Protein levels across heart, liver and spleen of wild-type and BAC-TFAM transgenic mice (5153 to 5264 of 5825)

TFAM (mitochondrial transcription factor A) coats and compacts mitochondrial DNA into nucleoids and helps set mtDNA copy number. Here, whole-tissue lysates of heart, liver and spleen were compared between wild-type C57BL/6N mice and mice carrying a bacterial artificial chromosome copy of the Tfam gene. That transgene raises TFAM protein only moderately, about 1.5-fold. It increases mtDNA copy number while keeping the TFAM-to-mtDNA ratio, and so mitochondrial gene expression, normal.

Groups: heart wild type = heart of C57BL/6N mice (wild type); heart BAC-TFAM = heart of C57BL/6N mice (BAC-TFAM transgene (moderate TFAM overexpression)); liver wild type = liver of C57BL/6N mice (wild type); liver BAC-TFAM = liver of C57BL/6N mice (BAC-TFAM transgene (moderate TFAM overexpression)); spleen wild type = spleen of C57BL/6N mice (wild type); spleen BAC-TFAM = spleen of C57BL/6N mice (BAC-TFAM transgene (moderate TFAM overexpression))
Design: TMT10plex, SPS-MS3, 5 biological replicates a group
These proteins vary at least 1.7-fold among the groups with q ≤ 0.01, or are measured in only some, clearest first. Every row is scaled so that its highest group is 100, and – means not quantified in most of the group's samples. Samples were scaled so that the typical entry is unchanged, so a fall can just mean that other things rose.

{"Gene name": "Rubcn", "Accession": "D3Z7B1", "heart wild type": "–", "heart BAC-TFAM": "–", "liver wild type": 30, "liver BAC-TFAM": 34, "spleen wild type": 85, "spleen BAC-TFAM": 100}
{"Gene name": "Tsen15", "Accession": "Q8R3W5", "heart wild type": 80, "heart BAC-TFAM": 100, "liver wild type": "–", "liver BAC-TFAM": "–", "spleen wild type": 40, "spleen BAC-TFAM": 43}
{"Gene name": "Fkbp9", "Accession": "Q9Z247", "heart wild type": 52, "heart BAC-TFAM": 54, "liver wild type": 87, "liver BAC-TFAM": 100, "spleen wild type": 73, "spleen BAC-TFAM": 66}
{"Gene name": "Abcc3", "Accession": "B2RX12", "heart wild type": "–", "heart BAC-TFAM": "–", "liver wild type": 100, "liver BAC-TFAM": 76, "spleen wild type": 32, "spleen BAC-TFAM": 35}
{"Gene name": "Erlec1", "Accession": "Q8VEH8", "heart wild type": 92, "heart BAC-TFAM": 100, "liver wild type": 94, "liver BAC-TFAM": 95, "spleen wild type": 51, "spleen BAC-TFAM": 49}
{"Gene name": "Utp23", "Accession": "Q9CX11", "heart wild type": 58, "heart BAC-TFAM": 56, "liver wild type": 47, "liver BAC-TFAM": 53, "spleen wild type": 90, "spleen BAC-TFAM": 100}
{"Gene name": "Grb14", "Accession": "Q9JLM9", "heart wild type": 96, "heart BAC-TFAM": 100, "liver wild type": 52, "liver BAC-TFAM": 43, "spleen wild type": "–", "spleen BAC-TFAM": "–"}
{"Gene name": "Polr3c", "Accession": "Q9D483", "heart wild type": "–", "heart BAC-TFAM": "–", "liver wild type": 44, "liver BAC-TFAM": 42, "spleen wild type": 98, "spleen BAC-TFAM": 100}
{"Gene name": "Fkbpl", "Accession": "O35450", "heart wild type": "–", "heart BAC-TFAM": "–", "liver wild type": 57, "liver BAC-TFAM": 55, "spleen wild type": 95, "spleen BAC-TFAM": 100}
{"Gene name": "Pdcl3", "Accession": "Q8BVF2", "heart wild type": "–", "heart BAC-TFAM": "–", "liver wild type": 47, "liver BAC-TFAM": 54, "spleen wild type": 83, "spleen BAC-TFAM": 100}
{"Gene name": "Eif3b", "Accession": "Q8JZQ9", "heart wild type": 98, "heart BAC-TFAM": 100, "liver wild type": 71, "liver BAC-TFAM": 69, "spleen wild type": 51, "spleen BAC-TFAM": 51}
{"Gene name": "Nmrk1", "Accession": "Q91W63", "heart wild type": 90, "heart BAC-TFAM": 90, "liver wild type": 91, "liver BAC-TFAM": 100, "spleen wild type": 48, "spleen BAC-TFAM": 51}
{"Gene name": "Pagr1a", "Accession": "Q99L02", "heart wild type": 70, "heart BAC-TFAM": 98, "liver wild type": 40, "liver BAC-TFAM": 40, "spleen wild type": 100, "spleen BAC-TFAM": 95}
{"Gene name": "Map2k1", "Accession": "P31938", "heart wild type": 83, "heart BAC-TFAM": 100, "liver wild type": 49, "liver BAC-TFAM": 48, "spleen wild type": 52, "spleen BAC-TFAM": 51}
{"Gene name": "Braf", "Accession": "P28028", "heart wild type": 26, "heart BAC-TFAM": 45, "liver wild type": 82, "liver BAC-TFAM": 100, "spleen wild type": 40, "spleen BAC-TFAM": 48}
{"Gene name": "Rab1b", "Accession": "Q9D1G1", "heart wild type": 86, "heart BAC-TFAM": 89, "liver wild type": 100, "liver BAC-TFAM": 93, "spleen wild type": 56, "spleen BAC-TFAM": 50}
{"Gene name": "Ccm2", "Accession": "Q8K2Y9", "heart wild type": 53, "heart BAC-TFAM": 61, "liver wild type": 84, "liver BAC-TFAM": 90, "spleen wild type": 98, "spleen BAC-TFAM": 100}
{"Gene name": "Ddx28", "Accession": "Q9CWT6", "heart wild type": 90, "heart BAC-TFAM": 91, "liver wild type": 100, "liver BAC-TFAM": 86, "spleen wild type": 58, "spleen BAC-TFAM": 59}
{"Gene name": "Casp2", "Accession": "P29594", "heart wild type": 96, "heart BAC-TFAM": 100, "liver wild type": "–", "liver BAC-TFAM": "–", "spleen wild type": 57, "spleen BAC-TFAM": 54}
{"Gene name": "Ate1", "Accession": "Q9Z2A5", "heart wild type": 87, "heart BAC-TFAM": 92, "liver wild type": 54, "liver BAC-TFAM": 53, "spleen wild type": 95, "spleen BAC-TFAM": 100}
{"Gene name": "Senp8", "Accession": "Q9D2Z4", "heart wild type": 75, "heart BAC-TFAM": 100, "liver wild type": 49, "liver BAC-TFAM": 59, "spleen wild type": 27, "spleen BAC-TFAM": 30}
{"Gene name": "Akt1s1", "Accession": "Q9D1F4", "heart wild type": 100, "heart BAC-TFAM": 83, "liver wild type": 58, "liver BAC-TFAM": 56, "spleen wild type": 56, "spleen BAC-TFAM": 45}
{"Gene name": "Glrx5", "Accession": "Q80Y14", "heart wild type": 63, "heart BAC-TFAM": 59, "liver wild type": 51, "liver BAC-TFAM": 47, "spleen wild type": 100, "spleen BAC-TFAM": 76}
{"Gene name": "Rpl8", "Accession": "P62918", "heart wild type": 100, "heart BAC-TFAM": 89, "liver wild type": 96, "liver BAC-TFAM": 73, "spleen wild type": 45, "spleen BAC-TFAM": 39}
{"Gene name": "Dnaaf5", "Accession": "B9EJR8", "heart wild type": 69, "heart BAC-TFAM": 75, "liver wild type": 58, "liver BAC-TFAM": 55, "spleen wild type": 94, "spleen BAC-TFAM": 100}
{"Gene name": "Pawr", "Accession": "Q925B0", "heart wild type": 58, "heart BAC-TFAM": 52, "liver wild type": 70, "liver BAC-TFAM": 77, "spleen wild type": 99, "spleen BAC-TFAM": 100}
{"Gene name": "Fig4", "Accession": "Q91WF7", "heart wild type": "–", "heart BAC-TFAM": "–", "liver wild type": 48, "liver BAC-TFAM": 51, "spleen wild type": 100, "spleen BAC-TFAM": 97}
{"Gene name": "Pycard", "Accession": "Q9EPB4", "heart wild type": 51, "heart BAC-TFAM": 55, "liver wild type": "–", "liver BAC-TFAM": "–", "spleen wild type": 95, "spleen BAC-TFAM": 100}
{"Gene name": "Gramd4", "Accession": "Q8CB44", "heart wild type": 45, "heart BAC-TFAM": 48, "liver wild type": "–", "liver BAC-TFAM": "–", "spleen wild type": 77, "spleen BAC-TFAM": 100}
{"Gene name": "Psmb10", "Accession": "O35955", "heart wild type": 44, "heart BAC-TFAM": 43, "liver wild type": 53, "liver BAC-TFAM": 53, "spleen wild type": 96, "spleen BAC-TFAM": 100}
{"Gene name": "Clptm1", "Accession": "Q8VBZ3", "heart wild type": 100, "heart BAC-TFAM": 75, "liver wild type": 48, "liver BAC-TFAM": 56, "spleen wild type": 50, "spleen BAC-TFAM": 48}
{"Gene name": "Q8K039", "Accession": "Q8K039", "heart wild type": 96, "heart BAC-TFAM": 97, "liver wild type": 51, "liver BAC-TFAM": 44, "spleen wild type": 100, "spleen BAC-TFAM": 83}
{"Gene name": "Ranbp2", "Accession": "Q9ERU9", "heart wild type": 48, "heart BAC-TFAM": 40, "liver wild type": 84, "liver BAC-TFAM": 81, "spleen wild type": 92, "spleen BAC-TFAM": 100}
{"Gene name": "Nr1h3", "Accession": "Q9Z0Y9", "heart wild type": "–", "heart BAC-TFAM": "–", "liver wild type": 46, "liver BAC-TFAM": 49, "spleen wild type": 100, "spleen BAC-TFAM": 97}
{"Gene name": "Gmppa", "Accession": "Q922H4", "heart wild type": 92, "heart BAC-TFAM": 96, "liver wild type": 100, "liver BAC-TFAM": 100, "spleen wild type": 45, "spleen BAC-TFAM": 44}
{"Gene name": "Robo2", "Accession": "Q7TPD3", "heart wild type": "–", "heart BAC-TFAM": "–", "liver wild type": 44, "liver BAC-TFAM": 56, "spleen wild type": 100, "spleen BAC-TFAM": 98}
{"Gene name": "Tubb1", "Accession": "A2AQ07", "heart wild type": 33, "heart BAC-TFAM": 58, "liver wild type": "–", "liver BAC-TFAM": "–", "spleen wild type": 83, "spleen BAC-TFAM": 100}
{"Gene name": "Hdgf", "Accession": "P51859", "heart wild type": 54, "heart BAC-TFAM": 52, "liver wild type": 100, "liver BAC-TFAM": 98, "spleen wild type": 90, "spleen BAC-TFAM": 85}
{"Gene name": "Vps37b", "Accession": "Q8R0J7", "heart wild type": 100, "heart BAC-TFAM": 95, "liver wild type": 56, "liver BAC-TFAM": 53, "spleen wild type": 67, "spleen BAC-TFAM": 72}
{"Gene name": "Mpp1", "Accession": "P70290", "heart wild type": 49, "heart BAC-TFAM": 48, "liver wild type": 76, "liver BAC-TFAM": 89, "spleen wild type": 100, "spleen BAC-TFAM": 93}
{"Gene name": "Gkap1", "Accession": "Q9JMB0", "heart wild type": 71, "heart BAC-TFAM": 69, "liver wild type": 93, "liver BAC-TFAM": 100, "spleen wild type": 50, "spleen BAC-TFAM": 51}
{"Gene name": "Psmd2", "Accession": "Q8VDM4", "heart wild type": 61, "heart BAC-TFAM": 72, "liver wild type": 100, "liver BAC-TFAM": 99, "spleen wild type": 42, "spleen BAC-TFAM": 44}
{"Gene name": "Ppan", "Accession": "Q91YU8", "heart wild type": "–", "heart BAC-TFAM": "–", "liver wild type": 54, "liver BAC-TFAM": 48, "spleen wild type": 100, "spleen BAC-TFAM": 95}
{"Gene name": "Commd9", "Accession": "Q8K2Q0", "heart wild type": "–", "heart BAC-TFAM": "–", "liver wild type": 100, "liver BAC-TFAM": 99, "spleen wild type": 56, "spleen BAC-TFAM": 53}
{"Gene name": "Ube2k", "Accession": "P61087", "heart wild type": 100, "heart BAC-TFAM": 91, "liver wild type": 75, "liver BAC-TFAM": 70, "spleen wild type": 51, "spleen BAC-TFAM": 49}
{"Gene name": "Nr1d1", "Accession": "Q3UV55", "heart wild type": 39, "heart BAC-TFAM": 31, "liver wild type": 100, "liver BAC-TFAM": 82, "spleen wild type": "–", "spleen BAC-TFAM": "–"}
{"Gene name": "Ifit3", "Accession": "Q64345", "heart wild type": 49, "heart BAC-TFAM": 48, "liver wild type": 59, "liver BAC-TFAM": 84, "spleen wild type": 94, "spleen BAC-TFAM": 100}
{"Gene name": "Bicc1", "Accession": "Q99MQ1", "heart wild type": 47, "heart BAC-TFAM": 48, "liver wild type": 100, "liver BAC-TFAM": 90, "spleen wild type": "–", "spleen BAC-TFAM": "–"}
{"Gene name": "Farsa", "Accession": "Q8C0C7", "heart wild type": 53, "heart BAC-TFAM": 58, "liver wild type": 100, "liver BAC-TFAM": 96, "spleen wild type": 61, "spleen BAC-TFAM": 62}
{"Gene name": "Ranbp3", "Accession": "Q9CT10", "heart wild type": 90, "heart BAC-TFAM": 100, "liver wild type": 70, "liver BAC-TFAM": 68, "spleen wild type": 56, "spleen BAC-TFAM": 59}
{"Gene name": "Spcs3", "Accession": "Q6ZWQ7", "heart wild type": 29, "heart BAC-TFAM": 27, "liver wild type": 93, "liver BAC-TFAM": 100, "spleen wild type": 39, "spleen BAC-TFAM": 48}
{"Gene name": "Mat2b", "Accession": "Q99LB6", "heart wild type": 100, "heart BAC-TFAM": 92, "liver wild type": 53, "liver BAC-TFAM": 59, "spleen wild type": 77, "spleen BAC-TFAM": 83}
{"Gene name": "Snx3", "Accession": "O70492", "heart wild type": 84, "heart BAC-TFAM": 80, "liver wild type": 54, "liver BAC-TFAM": 47, "spleen wild type": 100, "spleen BAC-TFAM": 86}
{"Gene name": "Znf609", "Accession": "Q8BZ47", "heart wild type": "–", "heart BAC-TFAM": "–", "liver wild type": 37, "liver BAC-TFAM": 40, "spleen wild type": 100, "spleen BAC-TFAM": 71}
{"Gene name": "Usp2", "Accession": "O88623", "heart wild type": 43, "heart BAC-TFAM": 48, "liver wild type": "–", "liver BAC-TFAM": "–", "spleen wild type": 100, "spleen BAC-TFAM": 96}
{"Gene name": "P10404", "Accession": "P10404", "heart wild type": "–", "heart BAC-TFAM": "–", "liver wild type": 43, "liver BAC-TFAM": 32, "spleen wild type": 98, "spleen BAC-TFAM": 100}
{"Gene name": "Chmp1a", "Accession": "Q921W0", "heart wild type": 87, "heart BAC-TFAM": 81, "liver wild type": 62, "liver BAC-TFAM": 55, "spleen wild type": 100, "spleen BAC-TFAM": 90}
{"Gene name": "Clcn7", "Accession": "O70496", "heart wild type": 85, "heart BAC-TFAM": 83, "liver wild type": 53, "liver BAC-TFAM": 52, "spleen wild type": 91, "spleen BAC-TFAM": 100}
{"Gene name": "Sec23a", "Accession": "Q01405", "heart wild type": 36, "heart BAC-TFAM": 44, "liver wild type": 100, "liver BAC-TFAM": 88, "spleen wild type": 33, "spleen BAC-TFAM": 32}
{"Gene name": "Ell", "Accession": "O08856", "heart wild type": "–", "heart BAC-TFAM": "–", "liver wild type": 100, "liver BAC-TFAM": 100, "spleen wild type": 54, "spleen BAC-TFAM": 49}
{"Gene name": "Q3TQI7", "Accession": "Q3TQI7", "heart wild type": "–", "heart BAC-TFAM": "–", "liver wild type": 100, "liver BAC-TFAM": 93, "spleen wild type": 48, "spleen BAC-TFAM": 49}
{"Gene name": "Zc3h15", "Accession": "Q3TIV5", "heart wild type": 57, "heart BAC-TFAM": 63, "liver wild type": 100, "liver BAC-TFAM": 76, "spleen wild type": 49, "spleen BAC-TFAM": 46}
{"Gene name": "Ppp6r1", "Accession": "Q7TSI3", "heart wild type": 56, "heart BAC-TFAM": 56, "liver wild type": 78, "liver BAC-TFAM": 78, "spleen wild type": 83, "spleen BAC-TFAM": 100}
{"Gene name": "Igf2r", "Accession": "Q07113", "heart wild type": 100, "heart BAC-TFAM": 83, "liver wild type": 58, "liver BAC-TFAM": 53, "spleen wild type": 67, "spleen BAC-TFAM": 66}
{"Gene name": "Polr2h", "Accession": "Q923G2", "heart wild type": 44, "heart BAC-TFAM": 54, "liver wild type": 52, "liver BAC-TFAM": 68, "spleen wild type": 100, "spleen BAC-TFAM": 93}
{"Gene name": "Bap1", "Accession": "Q99PU7", "heart wild type": "–", "heart BAC-TFAM": "–", "liver wild type": 51, "liver BAC-TFAM": 50, "spleen wild type": 83, "spleen BAC-TFAM": 100}
{"Gene name": "Commd5", "Accession": "Q8R395", "heart wild type": 51, "heart BAC-TFAM": 51, "liver wild type": 89, "liver BAC-TFAM": 100, "spleen wild type": 57, "spleen BAC-TFAM": 65}
{"Gene name": "Stx17", "Accession": "Q9D0I4", "heart wild type": 90, "heart BAC-TFAM": 100, "liver wild type": 46, "liver BAC-TFAM": 45, "spleen wild type": 54, "spleen BAC-TFAM": 53}
{"Gene name": "Kcmf1", "Accession": "Q80UY2", "heart wild type": 39, "heart BAC-TFAM": 31, "liver wild type": 100, "liver BAC-TFAM": 87, "spleen wild type": 48, "spleen BAC-TFAM": 46}
{"Gene name": "Rab10", "Accession": "P61027", "heart wild type": 86, "heart BAC-TFAM": 100, "liver wild type": 48, "liver BAC-TFAM": 48, "spleen wild type": 76, "spleen BAC-TFAM": 70}
{"Gene name": "Rps27l", "Accession": "Q6ZWY3", "heart wild type": 38, "heart BAC-TFAM": 63, "liver wild type": 100, "liver BAC-TFAM": 95, "spleen wild type": 24, "spleen BAC-TFAM": 34}
{"Gene name": "Srp19", "Accession": "Q9D7A6", "heart wild type": 46, "heart BAC-TFAM": 42, "liver wild type": 100, "liver BAC-TFAM": 79, "spleen wild type": 78, "spleen BAC-TFAM": 77}
{"Gene name": "Tpr", "Accession": "F6ZDS4", "heart wild type": 53, "heart BAC-TFAM": 51, "liver wild type": 59, "liver BAC-TFAM": 59, "spleen wild type": 99, "spleen BAC-TFAM": 100}
{"Gene name": "Med11", "Accession": "Q9D8C6", "heart wild type": "–", "heart BAC-TFAM": "–", "liver wild type": 97, "liver BAC-TFAM": 100, "spleen wild type": 52, "spleen BAC-TFAM": 51}
{"Gene name": "Vcf1", "Accession": "A2A6P4", "heart wild type": 64, "heart BAC-TFAM": 41, "liver wild type": 97, "liver BAC-TFAM": 100, "spleen wild type": 43, "spleen BAC-TFAM": 46}
{"Gene name": "Riok2", "Accession": "Q9CQS5", "heart wild type": "–", "heart BAC-TFAM": "–", "liver wild type": 100, "liver BAC-TFAM": 78, "spleen wild type": 41, "spleen BAC-TFAM": 44}
{"Gene name": "H2-T23", "Accession": "P06339", "heart wild type": "–", "heart BAC-TFAM": "–", "liver wild type": 98, "liver BAC-TFAM": 100, "spleen wild type": 56, "spleen BAC-TFAM": 47}
{"Gene name": "Ctc1", "Accession": "Q5SUQ9", "heart wild type": 53, "heart BAC-TFAM": 47, "liver wild type": "–", "liver BAC-TFAM": "–", "spleen wild type": 100, "spleen BAC-TFAM": 99}
{"Gene name": "Hmgb3", "Accession": "O54879", "heart wild type": 96, "heart BAC-TFAM": 100, "liver wild type": 75, "liver BAC-TFAM": 79, "spleen wild type": 55, "spleen BAC-TFAM": 51}
{"Gene name": "Raf1", "Accession": "Q99N57", "heart wild type": "–", "heart BAC-TFAM": "–", "liver wild type": 89, "liver BAC-TFAM": 100, "spleen wild type": 49, "spleen BAC-TFAM": 50}
{"Gene name": "Ecpas", "Accession": "Q6PDI5", "heart wild type": 83, "heart BAC-TFAM": 100, "liver wild type": 51, "liver BAC-TFAM": 53, "spleen wild type": 88, "spleen BAC-TFAM": 89}
{"Gene name": "Fmo2", "Accession": "Q8K2I3", "heart wild type": 34, "heart BAC-TFAM": 40, "liver wild type": 89, "liver BAC-TFAM": 100, "spleen wild type": "–", "spleen BAC-TFAM": "–"}
{"Gene name": "Eif3e", "Accession": "P60229", "heart wild type": 47, "heart BAC-TFAM": 56, "liver wild type": 90, "liver BAC-TFAM": 90, "spleen wild type": 89, "spleen BAC-TFAM": 100}
{"Gene name": "Nt5dc1", "Accession": "Q8C5P5", "heart wild type": "–", "heart BAC-TFAM": "–", "liver wild type": 100, "liver BAC-TFAM": 79, "spleen wild type": 36, "spleen BAC-TFAM": 38}
{"Gene name": "Map4k3", "Accession": "Q99JP0", "heart wild type": "–", "heart BAC-TFAM": "–", "liver wild type": 52, "liver BAC-TFAM": 54, "spleen wild type": 100, "spleen BAC-TFAM": 94}
{"Gene name": "Ddx17", "Accession": "Q501J6", "heart wild type": 58, "heart BAC-TFAM": 55, "liver wild type": 66, "liver BAC-TFAM": 66, "spleen wild type": 94, "spleen BAC-TFAM": 100}
{"Gene name": "Sra1", "Accession": "Q80VJ2", "heart wild type": 100, "heart BAC-TFAM": 95, "liver wild type": 68, "liver BAC-TFAM": 71, "spleen wild type": 53, "spleen BAC-TFAM": 52}
{"Gene name": "Uros", "Accession": "P51163", "heart wild type": 48, "heart BAC-TFAM": 47, "liver wild type": 47, "liver BAC-TFAM": 47, "spleen wild type": 100, "spleen BAC-TFAM": 72}
{"Gene name": "Mepce", "Accession": "Q8K3A9", "heart wild type": "–", "heart BAC-TFAM": "–", "liver wild type": 91, "liver BAC-TFAM": 100, "spleen wild type": 53, "spleen BAC-TFAM": 61}
{"Gene name": "Chchd4", "Accession": "Q8VEA4", "heart wild type": 100, "heart BAC-TFAM": 72, "liver wild type": 53, "liver BAC-TFAM": 49, "spleen wild type": 37, "spleen BAC-TFAM": 39}
{"Gene name": "Ublcp1", "Accession": "Q8BGR9", "heart wild type": 46, "heart BAC-TFAM": 38, "liver wild type": 50, "liver BAC-TFAM": 45, "spleen wild type": 94, "spleen BAC-TFAM": 100}
{"Gene name": "Rpl34", "Accession": "Q9D1R9", "heart wild type": 54, "heart BAC-TFAM": 37, "liver wild type": 58, "liver BAC-TFAM": 62, "spleen wild type": 94, "spleen BAC-TFAM": 100}
{"Gene name": "Atp6v1a", "Accession": "P50516", "heart wild type": 51, "heart BAC-TFAM": 63, "liver wild type": 72, "liver BAC-TFAM": 91, "spleen wild type": 100, "spleen BAC-TFAM": 100}
{"Gene name": "Smyd2", "Accession": "Q8R5A0", "heart wild type": 97, "heart BAC-TFAM": 100, "liver wild type": 50, "liver BAC-TFAM": 57, "spleen wild type": "–", "spleen BAC-TFAM": "–"}
{"Gene name": "Calm3/Calm2/Calm1", "Accession": "P0DP28", "heart wild type": 66, "heart BAC-TFAM": 80, "liver wild type": 96, "liver BAC-TFAM": 100, "spleen wild type": 45, "spleen BAC-TFAM": 48}
{"Gene name": "Trim21", "Accession": "Q62191", "heart wild type": "–", "heart BAC-TFAM": "–", "liver wild type": 89, "liver BAC-TFAM": 100, "spleen wild type": 49, "spleen BAC-TFAM": 47}
{"Gene name": "Armcx2", "Accession": "Q6A058", "heart wild type": 41, "heart BAC-TFAM": 36, "liver wild type": "–", "liver BAC-TFAM": "–", "spleen wild type": 100, "spleen BAC-TFAM": 95}
{"Gene name": "Sephs1", "Accession": "Q8BH69", "heart wild type": 52, "heart BAC-TFAM": 43, "liver wild type": 99, "liver BAC-TFAM": 94, "spleen wild type": 98, "spleen BAC-TFAM": 100}
{"Gene name": "Yipf6", "Accession": "Q8BR70", "heart wild type": 49, "heart BAC-TFAM": 48, "liver wild type": 100, "liver BAC-TFAM": 79, "spleen wild type": 51, "spleen BAC-TFAM": 45}
{"Gene name": "Serpinb6", "Accession": "Q60854", "heart wild type": 77, "heart BAC-TFAM": 100, "liver wild type": 35, "liver BAC-TFAM": 45, "spleen wild type": 74, "spleen BAC-TFAM": 64}
{"Gene name": "Atp6v1f", "Accession": "Q9D1K2", "heart wild type": 52, "heart BAC-TFAM": 57, "liver wild type": 71, "liver BAC-TFAM": 65, "spleen wild type": 100, "spleen BAC-TFAM": 95}
{"Gene name": "Sap30bp", "Accession": "Q02614", "heart wild type": "–", "heart BAC-TFAM": "–", "liver wild type": 45, "liver BAC-TFAM": 42, "spleen wild type": 100, "spleen BAC-TFAM": 89}
{"Gene name": "Rap1b", "Accession": "Q99JI6", "heart wild type": 40, "heart BAC-TFAM": 38, "liver wild type": 56, "liver BAC-TFAM": 82, "spleen wild type": 91, "spleen BAC-TFAM": 100}
{"Gene name": "Pcbd2", "Accession": "Q9CZL5", "heart wild type": 100, "heart BAC-TFAM": 96, "liver wild type": 92, "liver BAC-TFAM": 81, "spleen wild type": 57, "spleen BAC-TFAM": 59}
{"Gene name": "Blvra", "Accession": "Q9CY64", "heart wild type": 53, "heart BAC-TFAM": 56, "liver wild type": 56, "liver BAC-TFAM": 61, "spleen wild type": 100, "spleen BAC-TFAM": 93}
{"Gene name": "Kansl1", "Accession": "Q80TG1", "heart wild type": 53, "heart BAC-TFAM": 48, "liver wild type": 48, "liver BAC-TFAM": 42, "spleen wild type": 100, "spleen BAC-TFAM": 93}
{"Gene name": "Ablim3", "Accession": "Q69ZX8", "heart wild type": 100, "heart BAC-TFAM": 90, "liver wild type": 43, "liver BAC-TFAM": 39, "spleen wild type": "–", "spleen BAC-TFAM": "–"}
{"Gene name": "Smarcad1", "Accession": "Q04692", "heart wild type": 51, "heart BAC-TFAM": 55, "liver wild type": 58, "liver BAC-TFAM": 52, "spleen wild type": 100, "spleen BAC-TFAM": 94}
{"Gene name": "Rpl10a", "Accession": "P53026", "heart wild type": 48, "heart BAC-TFAM": 52, "liver wild type": 61, "liver BAC-TFAM": 59, "spleen wild type": 81, "spleen BAC-TFAM": 100}
{"Gene name": "Eef1b", "Accession": "O70251", "heart wild type": 71, "heart BAC-TFAM": 68, "liver wild type": 100, "liver BAC-TFAM": 94, "spleen wild type": 56, "spleen BAC-TFAM": 51}
{"Gene name": "Myl6", "Accession": "Q60605", "heart wild type": 49, "heart BAC-TFAM": 43, "liver wild type": 48, "liver BAC-TFAM": 47, "spleen wild type": 100, "spleen BAC-TFAM": 85}
{"Gene name": "Fus", "Accession": "P56959", "heart wild type": 89, "heart BAC-TFAM": 100, "liver wild type": 46, "liver BAC-TFAM": 51, "spleen wild type": 46, "spleen BAC-TFAM": 45}